## Proteins secreted by human K562 leukemia cells lacking HSP90 alpha or HSP90 beta

K562 is a BCR-ABL1-positive chronic myeloid leukemia cell line. Here it was edited with CRISPR-Cas9 to knock out one of the two cytosolic HSP90 isoforms, the stress-inducible HSP90α (HSP90AA1) or the constitutive HSP90β (HSP90AB1), and compared with cells carrying an empty vector. HSP90 is a chaperone that folds and stabilises many kinases and signalling proteins. Cells were washed and kept for a day in serum-free medium, and the proteins released into this conditioned medium were profiled.

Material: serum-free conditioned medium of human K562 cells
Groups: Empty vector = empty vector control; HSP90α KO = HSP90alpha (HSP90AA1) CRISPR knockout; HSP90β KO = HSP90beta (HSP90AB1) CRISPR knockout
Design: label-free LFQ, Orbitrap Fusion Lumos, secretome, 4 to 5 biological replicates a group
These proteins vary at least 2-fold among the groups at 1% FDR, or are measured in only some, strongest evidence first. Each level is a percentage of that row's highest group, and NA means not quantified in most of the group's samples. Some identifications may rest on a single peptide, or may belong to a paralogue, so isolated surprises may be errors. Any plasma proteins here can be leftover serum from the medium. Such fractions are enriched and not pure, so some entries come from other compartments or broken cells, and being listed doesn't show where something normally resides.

Gene	Name	Empty vector	HSP90α KO	HSP90β KO
HSP90AA1/HSP90AA5P/HSP90AA2P/…	Heat shock protein HSP 90-alpha	40	<1	100
IGFBP2	Insulin-like growth factor-binding protein 2	3	100	31
HSP90AB1/HSP90AB3P	Heat shock protein HSP 90-beta	82	100	2
PRG2	Bone marrow proteoglycan	64	100	2
PCOLCE	Procollagen C-endopeptidase enhancer 1	6	58	100
LGALS3BP	Galectin-3-binding protein	56	9	100
SERPINE1	Plasminogen activator inhibitor 1	4	100	6
CFH/CFHR1	Complement factor H	18	20	100
CA2	Carbonic anhydrase 2	9	NA	100
IGFBP4	Insulin-like growth factor-binding protein 4	14	100	14
GAS6	Growth arrest-specific protein 6	89	15	100
RNASE1	Ribonuclease pancreatic	100	12	18
MYDGF	Myeloid-derived growth factor	100	17	23
SERPINF1	Pigment epithelium-derived factor	100	22	75
CPXM1	Probable carboxypeptidase X1	NA	100	6
COTL1	Coactosin-like protein	29	100	18
COL15A1	Collagen alpha-1(XV) chain	96	19	100
METRNL	Meteorin-like protein	20	100	18
GALNT5	Polypeptide N-acetylgalactosaminyltransferase 5	64	21	100
SUMF2	Inactive C-alpha-formylglycine-generating enzyme 2	100	22	29
SERPINI1	Neuroserpin	100	22	69
LAMA5	Laminin subunit alpha-5	9	100	NA
AEBP1/CPXM2	Adipocyte enhancer-binding protein 1	23	100	37
DPYSL2/CRMP1	Dihydropyrimidinase-related protein 2	25	33	100
COL18A1	Collagen alpha-1(XVIII) chain	91	30	100
FN1	Fibronectin	100	52	33
PDIA3	Protein disulfide-isomerase A3	100	30	41
NUCB2	Nucleobindin-2	80	100	31
CST3	Cystatin-C	90	31	100
VGF	Neurosecretory protein VGF	16	100	17
HSPG2	Basement membrane-specific heparan sulfate proteoglycan core protein	52	100	38
G6PD	Glucose-6-phosphate 1-dehydrogenase	66	33	100
SPARC	SPARC	100	45	35
PLOD3	Multifunctional procollagen lysine hydroxylase and glycosyltransferase LH3	90	38	100
GALNT2	Polypeptide N-acetylgalactosaminyltransferase 2	100	33	66
ANXA3	Annexin A3	32	100	33
CFD	Complement factor D	20	100	NA
GALM	Galactose mutarotase	80	100	39
GM2A	Ganglioside GM2 activator	100	35	57
APOE	Apolipoprotein E	100	37	36
COLGALT1	Procollagen galactosyltransferase 1	100	31	32
CLCA1	Calcium-activated chloride channel regulator 1	100	91	27
CPQ	Carboxypeptidase Q	100	40	86
NENF	Neudesin	100	38	65
APLP2/APP	Amyloid beta precursor like protein 2	85	48	100
EMILIN2	EMILIN-2	100	36	89
AXL	Tyrosine-protein kinase receptor UFO	49	100	38
ANXA5	Annexin A5	52	100	36
PRSS8	Prostasin	100	22	22
GSTO1	Glutathione S-transferase omega-1	47	100	43
LTBP1	Latent-transforming growth factor beta-binding protein 1	30	32	100
HIBCH	3-hydroxyisobutyryl-CoA hydrolase, mitochondrial	76	100	30
ERP29	Endoplasmic reticulum resident protein 29	100	40	67
PCNA	Proliferating cell nuclear antigen	46	65	100
AAMP	Angio-associated migratory cell protein	53	100	34
CRYM	Ketimine reductase mu-crystallin	38	100	74
CHID1	Chitinase domain-containing protein 1	100	56	25
PROS1	Vitamin K-dependent protein S	100	47	96
B2M	Beta-2-microglobulin	100	39	87
RELN	Reelin	100	39	82
PLOD1	Procollagen-lysine,2-oxoglutarate 5-dioxygenase 1	62	41	100
MAN1B1	Endoplasmic reticulum mannosyl-oligosaccharide 1,2-alpha-mannosidase	72	36	100
PLOD2	Procollagen-lysine,2-oxoglutarate 5-dioxygenase 2	50	100	37
HPRT1	Hypoxanthine-guanine phosphoribosyltransferase	87	46	100
MANF	Mesencephalic astrocyte-derived neurotrophic factor	100	39	52
GGH	Gamma-glutamyl hydrolase	73	39	100
CALU	Calumenin	100	62	40
GANAB	Neutral alpha-glucosidase AB	100	53	49
LAMB1	Laminin subunit beta-1	41	100	63
GOT1	Aspartate aminotransferase, cytoplasmic	60	100	49
ALDH2	Aldehyde dehydrogenase, mitochondrial	66	100	37
MANBA	Beta-mannosidase	89	49	100
CTSZ	Cathepsin Z	89	49	100
GLUD2	Glutamate dehydrogenase 2, mitochondrial	81	39	100
C1GALT1C1	C1GALT1-specific chaperone 1	82	43	100
SIAE	Sialate O-acetylesterase	100	43	76
GDI1	Rab GDP dissociation inhibitor alpha	70	47	100
SEMA7A	Semaphorin-7A	80	47	100
SIL1	Nucleotide exchange factor SIL1	100	43	43
UGGT1/UGGT2	UDP-glucose:glycoprotein glucosyltransferase 1	100	46	67
PDIA4	Protein disulfide-isomerase A4	100	50	72
MYO18A	Unconventional myosin-XVIIIa	51	45	100
H2BC13/H2BC14/H2BC15/…	Histone H2B type 1-L	54	47	100
PRKCSH	Glucosidase 2 subunit beta	100	50	82
LMAN2	Vesicular integral-membrane protein VIP36	78	49	100
IDH1/IDH2	Isocitrate dehydrogenase [NADP] cytoplasmic	100	92	50
RNASET2	Ribonuclease T2	100	45	79
TRAP1	Heat shock protein 75 kDa, mitochondrial	79	100	45
LOXL2	Lysyl oxidase homolog 2	NA	46	100
LAMP2	Lysosome-associated membrane glycoprotein 2	100	38	85
LMAN1	Protein ERGIC-53	100	61	48
GALNS	N-acetylgalactosamine-6-sulfatase	100	46	98
AGA	N(4)-(beta-N-acetylglucosaminyl)-L-asparaginase	100	48	58
CALR	Calreticulin	100	49	76
MINPP1	Multiple inositol polyphosphate phosphatase 1	100	65	49
ADGRG6	Adhesion G-protein coupled receptor G6	43	58	100
PPIC	Peptidyl-prolyl cis-trans isomerase C	100	71	41
IFITM1	Interferon-induced transmembrane protein 1	100	45	38
NAGLU	Alpha-N-acetylglucosaminidase	70	46	100
CS	Citrate synthase, mitochondrial	57	100	47
H1-5	Histone H1.5	64	49	100
FABP5/FABP5P3	Fatty acid-binding protein 5	100	50	69
GLUL	Glutamine synthetase	46	100	36
PLAU	Urokinase-type plasminogen activator	40	100	83
FEN1	Flap endonuclease 1	61	46	100
LRG1	Leucine-rich alpha-2-glycoprotein	100	36	68
PPP1R12A	Protein phosphatase 1 regulatory subunit 12A	51	100	43
LTBP3	Latent-transforming growth factor beta-binding protein 3	85	47	100
LTBP4	Latent-transforming growth factor beta-binding protein 4	98	48	100
ASS1	Argininosuccinate synthase	100	91	47
PTPRC	Receptor-type tyrosine-protein phosphatase C	100	37	64
LNPEP	Leucyl-cystinyl aminopeptidase	NA	41	100
PVR	Poliovirus receptor	100	68	44
GLB1	Beta-galactosidase	100	44	57
RNASE6	Ribonuclease K6	100	46	79
RPL23A	Large ribosomal subunit protein uL23	73	100	50
EIF3F	Eukaryotic translation initiation factor 3 subunit F	73	100	48
LRRC59	Leucine-rich repeat-containing protein 59	73	47	100
PLTP	Phospholipid transfer protein	100	48	79
AKR1C3/AKR1C4/AKR1C8	Aldo-keto reductase family 1 member C3	100	63	42
HNRNPUL2	Heterogeneous nuclear ribonucleoprotein U-like protein 2	68	49	100
CLU	Clusterin	47	100	60
GAA	Lysosomal alpha-glucosidase	100	48	88
POFUT1	GDP-fucose protein O-fucosyltransferase 1	100	43	44
CLIC2	Chloride intracellular channel protein 2	97	50	100
AHNAK	Neuroblast differentiation-associated protein AHNAK	74	100	47

HSP90α is lowest in medium from HSP90α-knockout cells and highest from HSP90β-knockout cells, while HSP90β is nearly lost in its own knockout, fitting the known compensatory rise of HSP90α when HSP90β is removed. Several secreted regulators, including IGFBP2, IGFBP4, SERPINE1 (PAI-1), METRNL and VGF, are released mainly by the HSP90α-knockout cells. Each knockout is a single clone, so some differences may reflect clonal variation, and the higher histone signal from HSP90β-knockout cells may partly come from dying or lysed cells.